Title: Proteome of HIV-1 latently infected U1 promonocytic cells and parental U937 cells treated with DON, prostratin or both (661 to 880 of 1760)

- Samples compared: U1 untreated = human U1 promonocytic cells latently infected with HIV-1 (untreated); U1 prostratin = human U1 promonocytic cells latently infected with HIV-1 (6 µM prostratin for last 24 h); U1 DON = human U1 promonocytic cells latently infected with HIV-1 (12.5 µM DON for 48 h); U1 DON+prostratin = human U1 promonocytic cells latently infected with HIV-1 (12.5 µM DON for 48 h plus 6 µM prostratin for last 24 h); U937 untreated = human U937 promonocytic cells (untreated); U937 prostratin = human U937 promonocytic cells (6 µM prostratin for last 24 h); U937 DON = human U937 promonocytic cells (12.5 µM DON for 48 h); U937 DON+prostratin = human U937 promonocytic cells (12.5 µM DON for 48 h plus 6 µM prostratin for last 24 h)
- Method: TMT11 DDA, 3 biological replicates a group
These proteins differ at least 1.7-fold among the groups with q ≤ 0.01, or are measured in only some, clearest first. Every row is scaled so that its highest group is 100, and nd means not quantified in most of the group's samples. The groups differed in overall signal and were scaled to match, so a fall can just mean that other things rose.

gene	protein name	U1 untreated	U1 prostratin	U1 DON	U1 DON+prostratin	U937 untreated	U937 prostratin	U937 DON	U937 DON+prostratin
URGCP	Up-regulator of cell proliferation	87	100	76	81	46	52	42	45
ANXA6	Annexin A6	60	55	59	58	97	100	87	87
EMD	Emerin	39	40	46	61	95	100	97	95
TAPT1	Transmembrane anterior posterior transformation protein 1 homolog	40	43	58	53	72	92	100	98
STK10	Serine/threonine-protein kinase 10	60	100	75	80	48	52	54	54
H3-7	Histone H3-7	32	23	94	84	35	36	100	85
ATP6V0D1	V-type proton ATPase subunit d 1	73	100	83	87	49	55	55	57
VRK1	Serine/threonine-protein kinase VRK1	45	44	62	59	65	62	100	93
LCP1	Plastin-2	77	100	79	86	50	58	45	49
CDCA2	Cell division cycle-associated protein 2	100	78	66	65	56	45	42	41
DUS3L	tRNA-dihydrouridine(47) synthase [NAD(P)(+)]-like	56	53	57	59	100	89	94	89
SLBP	Histone RNA hairpin-binding protein	69	48	77	81	83	74	100	98
TCIRG1	V-type proton ATPase 116 kDa subunit a 3	76	100	83	80	47	47	52	48
UTP14A	U3 small nucleolar RNA-associated protein 14 homolog A	82	64	42	39	100	91	47	44
EEF2K	Eukaryotic elongation factor 2 kinase	64	59	40	36	100	76	49	44
IKBKB	Inhibitor of nuclear factor kappa-B kinase subunit beta	97	80	98	100	48	49	54	56
COQ8A	Atypical kinase COQ8A, mitochondrial	51	44	49	51	65	100	59	71
METAP2	Methionine aminopeptidase 2	61	66	50	53	100	69	67	65
POLR1A	DNA-directed RNA polymerase I subunit RPA1	97	86	95	100	70	70	54	60
SIL1	Nucleotide exchange factor SIL1	100	84	54	58	54	45	45	47
BACH1	Transcription regulator protein BACH1	72	100	59	67	66	68	39	36
TYMP	Thymidine phosphorylase	94	100	77	81	31	42	31	34
TK1	Thymidine kinase, cytosolic	70	48	94	100	41	36	55	50
NDUFAF4	NADH dehydrogenase [ubiquinone] 1 alpha subcomplex assembly factor 4	52	49	51	53	70	72	95	100
TXNDC5	Thioredoxin domain-containing protein 5	100	80	81	76	59	50	67	70
PRKCSH	Glucosidase 2 subunit beta	72	79	100	100	56	54	86	88
IVNS1ABP	Influenza virus NS1A-binding protein	100	54	53	46	87	50	41	39
RPS18	Small ribosomal subunit protein uS13	100	89	62	62	75	61	55	48
CEBPA	CCAAT/enhancer-binding protein alpha	99	59	100	62	52	42	56	47
CSTB	Cystatin-B	75	100	64	68	35	36	32	33
PGM2	Phosphopentomutase	55	65	58	60	89	100	88	89
PTPN12	Tyrosine-protein phosphatase non-receptor type 12	73	100	76	83	49	53	52	51
CLUH	Clustered mitochondria protein homolog	100	71	72	71	77	53	58	54
CPNE2	Copine-2	45	83	52	52	58	100	68	77
PCBP3	Poly(rC)-binding protein 3	61	64	47	46	90	92	91	100
DDT	D-dopachrome decarboxylase	54	40	59	53	71	82	96	100
PAG1	Phosphoprotein associated with glycosphingolipid-enriched microdomains 1	50	69	61	64	86	100	86	87
GTPBP10	GTP-binding protein 10	100	87	48	41	84	84	60	59
IFI16	Gamma-interferon-inducible protein 16	42	79	81	86	62	65	100	97
EDF1	Endothelial differentiation-related factor 1	100	91	60	66	79	71	54	51
TMCO1	Calcium load-activated calcium channel	69	88	95	100	47	42	66	62
TLN2	Talin-2	88	70	92	100	53	51	58	53
CDA	Cytidine deaminase	81	91	100	96	56	58	51	50
PPIB	Peptidyl-prolyl cis-trans isomerase B	54	56	54	52	78	74	95	100
LACTB	Serine beta-lactamase-like protein LACTB, mitochondrial	63	100	64	67	53	62	52	59
EFHD2	EF-hand domain-containing protein D2	81	100	75	83	73	72	52	56
UBE2L5	Ubiquitin-conjugating enzyme E2 L5	46	32	39	34	80	100	88	72
IDH3G	Isocitrate dehydrogenase [NAD] subunit gamma, mitochondrial	51	49	53	53	72	82	93	100
POLE3	DNA polymerase epsilon subunit 3	60	58	50	53	100	87	73	74
DSCC1	Sister chromatid cohesion protein DCC1	50	47	64	61	81	76	100	98
GCC2	GRIP and coiled-coil domain-containing protein 2	68	100	75	83	46	47	44	50
FRYL	Protein furry homolog-like	50	53	49	50	100	96	87	90
SYNCRIP	Heterogeneous nuclear ribonucleoprotein Q	58	49	56	49	90	100	96	100
ACTR2	Actin-related protein 2	82	100	79	81	63	68	53	55
TPK1	Thiamine pyrophosphokinase 1	46	52	41	38	87	100	68	58
NUDCD3	NudC domain-containing protein 3	100	84	79	75	73	66	54	54
FOSL2	Fos-related antigen 2	51	79	77	100	41	68	42	81
CYP51A1	Lanosterol 14-alpha demethylase	80	100	78	85	60	48	56	56
ME3	NADP-dependent malic enzyme, mitochondrial	46	45	49	48	76	62	100	92
DDX24	ATP-dependent RNA helicase DDX24	100	75	67	63	59	47	43	41
HAUS8	HAUS augmin-like complex subunit 8	100	81	73	79	97	66	41	43
SASH3	SAM and SH3 domain-containing protein 3	50	58	52	51	77	100	72	80
DHRS11	Dehydrogenase/reductase SDR family member 11	47	37	55	56	62	59	91	100
FERMT3	Fermitin family homolog 3	52	100	68	78	68	84	81	93
PRCC	Proline-rich protein PRCC	100	83	84	82	60	52	48	48
EXOSC6	Exosome complex component MTR3	62	53	75	76	87	89	100	98
GTF2B	Transcription initiation factor IIB	58	64	54	56	94	100	85	87
ETV3	ETS translocation variant 3	56	65	77	100	33	35	36	35
MGMT	Methylated-DNA--protein-cysteine methyltransferase	39	43	41	48	100	93	94	96
CDK5RAP3	CDK5 regulatory subunit-associated protein 3	60	55	65	65	97	91	100	97
RAB7B	Ras-related protein Rab-7b	39	82	52	58	63	54	100	100
NAP1L1	Nucleosome assembly protein 1-like 1	47	70	52	52	100	94	92	88
C9orf78	Splicing factor C9orf78	100	87	66	65	93	82	55	54
PEPD	Xaa-Pro dipeptidase	98	100	75	82	52	54	45	49
CYTH1	Cytohesin-1	38	36	53	42	70	80	100	83
IL18	Interleukin-18	48	60	47	49	83	100	77	76
RFTN1	Raftlin	60	54	54	57	86	100	80	78
HDHD2	Haloacid dehalogenase-like hydrolase domain-containing protein 2	47	49	54	51	91	89	100	96
CDCA7L	Cell division cycle-associated 7-like protein	54	45	57	56	79	83	100	83
TFAP4	Transcription factor AP-4	100	47	71	57	100	55	53	42
DNAJC1	DnaJ homolog subfamily C member 1	46	51	51	49	79	100	73	73
MANBA	Beta-mannosidase	100	62	95	88	57	46	67	60
REXO4	RNA exonuclease 4	100	71	62	56	64	49	47	45
PRDX5	Peroxiredoxin-5, mitochondrial	53	45	62	57	71	76	92	100
GALE	UDP-glucose 4-epimerase	85	89	100	90	53	53	62	65
PPP2R2A	Serine/threonine-protein phosphatase 2A 55 kDa regulatory subunit B alpha isoform	88	100	75	74	57	57	54	54
ITGB1	Integrin beta-1	81	100	74	74	52	58	55	52
DLAT	Dihydrolipoyllysine-residue acetyltransferase component of pyruvate dehydrogenase complex, mitochondrial	52	49	59	56	82	83	94	100
FABP5	Fatty acid-binding protein 5	100	96	90	90	63	56	54	54
CBFB	Core-binding factor subunit beta	57	58	60	60	92	100	90	92
GNL2	Nucleolar GTP-binding protein 2	84	68	47	47	100	84	64	56
YKT6	Synaptobrevin homolog YKT6	85	100	89	99	57	60	54	57
C19orf53	Leydig cell tumor 10 kDa protein homolog	100	67	48	45	56	32	46	32
DOCK11	Dedicator of cytokinesis protein 11	56	59	57	59	88	100	85	90
ST13	Hsc70-interacting protein	62	63	54	53	100	95	84	85
RPL32	Large ribosomal subunit protein eL32	100	95	67	65	81	89	55	55
CD59	CD59 glycoprotein	35	33	42	47	82	100	86	91
PTGS1	Prostaglandin G/H synthase 1	81	86	100	99	54	49	61	64
TRIR	Telomerase RNA component interacting RNase	100	83	84	84	74	60	58	54
CCM2	Cerebral cavernous malformations 2 protein	97	100	87	97	40	54	44	41
UBR2	E3 ubiquitin-protein ligase UBR2	50	59	45	38	75	100	73	87
SSBP1	Single-stranded DNA-binding protein, mitochondrial	48	56	39	43	78	88	100	100
NISCH	Nischarin	78	95	100	98	47	48	52	54
ARHGAP4	Rho GTPase-activating protein 4	60	55	64	63	89	88	100	99
DNASE2	Deoxyribonuclease-2-alpha	48	68	88	67	80	83	100	99
NNT	NAD(P) transhydrogenase, mitochondrial	54	51	64	64	74	82	93	100
HLA-B	HLA class I histocompatibility antigen, B alpha chain	69	46	61	55	66	90	84	100
PSIP1	PC4 and SFRS1-interacting protein	43	35	52	49	93	74	100	78
MALSU1	Mitochondrial assembly of ribosomal large subunit protein 1	100	89	47	48	59	53	48	43
ARPC1B	Actin-related protein 2/3 complex subunit 1B	84	100	86	90	55	64	60	64
ADA2	Adenosine deaminase 2	85	65	100	90	73	50	68	62
RAP2C	Ras-related protein Rap-2c	35	40	40	34	62	78	84	100
BRI3BP	BRI3-binding protein	75	54	88	100	42	36	65	60
SYPL1	Synaptophysin-like protein 1	40	44	43	55	83	87	87	100
GCLM	Glutamate--cysteine ligase regulatory subunit	48	50	47	50	54	100	55	63
PEF1	Peflin	54	52	71	73	75	76	95	100
CALR	Calreticulin	96	98	100	97	64	51	79	78
TALDO1	Transaldolase	100	100	81	84	75	72	57	55
LIMS1	LIM and senescent cell antigen-like-containing domain protein 1	61	100	74	74	52	53	55	57
KHSRP	Far upstream element-binding protein 2	65	56	55	53	100	89	80	75
IL4I1	L-amino-acid oxidase	29	100	38	44	28	24	28	31
RIGI	Antiviral innate immune response receptor RIG-I	34	59	41	44	55	100	69	87
DIAPH1	Protein diaphanous homolog 1	55	66	58	63	89	100	83	88
DCPS	m7GpppX diphosphatase	66	56	62	61	100	94	90	88
GFM1	Elongation factor G, mitochondrial	100	96	74	71	71	63	56	55
PLIN3	Perilipin-3	70	74	51	53	100	99	64	58
DNPEP	Aspartyl aminopeptidase	92	77	92	100	55	48	51	48
CDKAL1	Threonylcarbamoyladenosine tRNA methylthiotransferase	89	100	78	76	64	55	53	50
FDFT1	Squalene synthase	82	68	58	66	100	58	50	53
EWSR1	RNA-binding protein EWS	59	51	61	63	100	92	90	90
RPL4	Large ribosomal subunit protein uL4	80	83	57	55	100	98	62	64
NDUFAF2	NADH dehydrogenase [ubiquinone] 1 alpha subcomplex assembly factor 2	65	51	57	56	82	84	100	96
TBL2	Transducin beta-like protein 2	75	89	97	100	51	50	68	69
MYDGF	Myeloid-derived growth factor	58	56	57	53	76	70	100	99
SNX3	Sorting nexin-3	49	55	50	50	80	100	82	87
HIRIP3	HIRA-interacting protein 3	60	56	55	55	100	94	89	79
RTN1	Reticulon-1	41	44	40	45	89	100	85	83
LAMP1	Lysosome-associated membrane glycoprotein 1	94	89	95	100	54	64	85	87
PTMS	Parathymosin	79	100	73	87	54	66	48	50
ARNT	Aryl hydrocarbon receptor nuclear translocator	95	91	100	98	38	38	38	37
WDR46	WD repeat-containing protein 46	100	64	43	45	65	53	35	31
MYO18A	Unconventional myosin-XVIIIa	49	49	62	62	66	63	100	95
CAPN2	Calpain-2 catalytic subunit	69	100	74	78	51	53	55	60
RAP1A	Ras-related protein Rap-1A	44	57	50	51	73	78	90	100
HNRNPH2	Heterogeneous nuclear ribonucleoprotein H2	55	56	61	56	82	98	93	100
PBK	Lymphokine-activated killer T-cell-originated protein kinase	100	87	97	93	65	52	70	65
UBAP2L	Ubiquitin-associated protein 2-like	100	95	79	78	70	71	57	56
MCRIP1	Mapk-regulated corepressor-interacting protein 1	54	63	49	51	98	100	61	63
GNL1	Guanine nucleotide-binding protein-like 1	53	64	68	76	81	100	90	95
MAD2L1	Mitotic spindle assembly checkpoint protein MAD2A	100	90	82	84	66	58	57	56
CDC34	Ubiquitin-conjugating enzyme E2 R1	55	53	53	47	88	73	100	100
KIF27	Kinesin-like protein KIF27	43	57	54	100	29	30	26	28
RPL36	Large ribosomal subunit protein eL36	50	54	42	42	100	93	66	74
DPEP1	Dipeptidase 1	28	30	24	25	49	100	56	54
FEN1	Flap endonuclease 1	53	50	66	65	77	82	100	95
TSN	Translin	100	84	95	91	61	56	53	50
VAV2	Guanine nucleotide exchange factor VAV2	100	88	94	93	43	46	47	50
EIF5A	Eukaryotic translation initiation factor 5A-1	64	50	55	51	100	84	84	83
CHURC1	Protein Churchill	75	100	43	39	68	81	43	36
AHCYL2	Adenosylhomocysteinase 3	38	43	56	57	71	83	100	99
COX17	Cytochrome c oxidase copper chaperone	73	91	57	59	86	100	50	53
PEX19	Peroxisomal biogenesis factor 19	91	100	96	90	62	67	55	56
ABHD10	Palmitoyl-protein thioesterase ABHD10, mitochondrial	54	51	70	64	61	67	93	100
ALG11	GDP-Man:Man(3)GlcNAc(2)-PP-Dol alpha-1,2-mannosyltransferase	70	100	88	84	37	47	62	68
STX4	Syntaxin-4	70	78	91	100	50	51	65	70
PLP2	Proteolipid protein 2	68	96	92	100	43	52	49	58
CLIC4	Chloride intracellular channel protein 4	56	68	56	57	93	100	88	87
CBX5	Chromobox protein homolog 5	56	54	85	86	76	70	100	99
CENPH	Centromere protein H	55	40	47	44	100	88	54	55
SRGAP2	SLIT-ROBO Rho GTPase-activating protein 2	86	100	88	91	62	66	57	57
RAP1GAP2	Rap1 GTPase-activating protein 2	52	50	58	55	90	80	100	100
TNN	Tenascin-N	70	50	92	100	26	13	38	28
HCLS1	Hematopoietic lineage cell-specific protein	77	100	68	73	69	82	53	54
TIMM21	Mitochondrial import inner membrane translocase subunit Tim21	85	83	98	100	51	49	59	60
GCAT	2-amino-3-ketobutyrate coenzyme A ligase, mitochondrial	45	42	48	47	67	76	100	94
ATP5IF1	ATPase inhibitor, mitochondrial	53	48	79	77	68	62	100	94
GIMAP6	GTPase IMAP family member 6	34	42	43	41	99	93	100	95
SEC61A1	Protein transport protein Sec61 subunit alpha isoform 1	78	82	93	100	50	51	77	80
PGD	6-phosphogluconate dehydrogenase, decarboxylating	60	72	57	61	99	100	85	87
DENND2D	DENN domain-containing protein 2D	58	43	79	69	76	65	100	95
PIP5K1C	Phosphatidylinositol 4-phosphate 5-kinase type-1 gamma	73	51	64	59	85	36	100	43
BAG4	BAG family molecular chaperone regulator 4	100	89	86	82	60	59	52	53
PARVB	Beta-parvin	82	100	80	78	45	40	49	53
EXOSC1	Exosome complex component CSL4	52	54	66	60	83	83	98	100
GATAD2B	Transcriptional repressor p66-beta	100	93	76	71	93	88	53	49
AIFM1	Apoptosis-inducing factor 1, mitochondrial	56	49	64	65	67	76	97	100
FBXO6	F-box only protein 6	93	87	92	100	51	44	53	53
MESD	LRP chaperone MESD	49	54	59	61	70	68	100	98
BTN2A1	Butyrophilin subfamily 2 member A1	45	77	66	91	51	67	88	100
HAT1	Histone acetyltransferase type B catalytic subunit	94	100	88	87	58	61	56	59
GUSB	Beta-glucuronidase	100	69	80	74	49	47	59	56
HIBCH	3-hydroxyisobutyryl-CoA hydrolase, mitochondrial	91	79	99	100	56	57	65	65
IDH3B	Isocitrate dehydrogenase [NAD] subunit beta, mitochondrial	50	44	55	54	83	79	100	92
CST7	Cystatin-F	100	46	59	57	59	40	44	39
UBQLN4	Ubiquilin-4	84	63	91	100	59	46	58	57
EIF3B	Eukaryotic translation initiation factor 3 subunit B	68	62	56	56	100	81	80	79
METAP1D	Methionine aminopeptidase 1D, mitochondrial	68	67	100	98	46	44	56	53
SUMF2	Inactive C-alpha-formylglycine-generating enzyme 2	54	53	52	48	74	70	89	100
ISOC2	Isochorismatase domain-containing protein 2	52	48	53	54	68	77	98	100
RCBTB2	RCC1 and BTB domain-containing protein 2	41	100	46	42	40	80	27	28
PCYOX1	Prenylcysteine oxidase 1	80	80	100	99	52	53	71	72
ATF7IP	Activating transcription factor 7-interacting protein 1	91	100	64	63	66	69	46	52
TUBB	Tubulin beta chain	52	62	56	56	83	84	92	100
SPTAN1	Spectrin alpha chain, non-erythrocytic 1	100	91	87	67	77	88	61	56
SH3GLB1	Endophilin-B1	52	100	57	64	60	83	60	66
STIP1	Stress-induced-phosphoprotein 1	66	63	56	57	100	92	80	82
CEP192	Centrosomal protein of 192 kDa	100	66	97	68	36	31	41	39
NBN	Nibrin	58	54	63	64	100	94	94	91
DHCR7	7-dehydrocholesterol reductase	70	57	88	100	63	46	78	84
GOLGA5	Golgin subfamily A member 5	76	82	89	100	61	53	55	51
SSR3	Translocon-associated protein subunit gamma	100	92	100	98	55	50	70	63
SCPEP1	Retinoid-inducible serine carboxypeptidase	64	85	66	62	70	100	53	52
RPL12	Large ribosomal subunit protein uL11	100	91	69	65	74	70	55	52
RETSAT	All-trans-retinol 13,14-reductase	48	64	59	61	71	79	100	95
UBL5	Ubiquitin-like protein 5	90	100	54	48	57	77	48	49
RFT1	Man(5)GlcNAc(2)-PP-dolichol translocation protein RFT1	86	79	100	97	47	40	54	61
AMPD3	AMP deaminase 3	46	100	52	62	54	82	57	59
PRORP	Mitochondrial ribonuclease P catalytic subunit	97	100	61	58	66	69	43	45
UXT	Protein UXT	100	67	84	92	57	43	54	48
PPFIBP1	Liprin-beta-1	50	100	54	60	56	69	58	60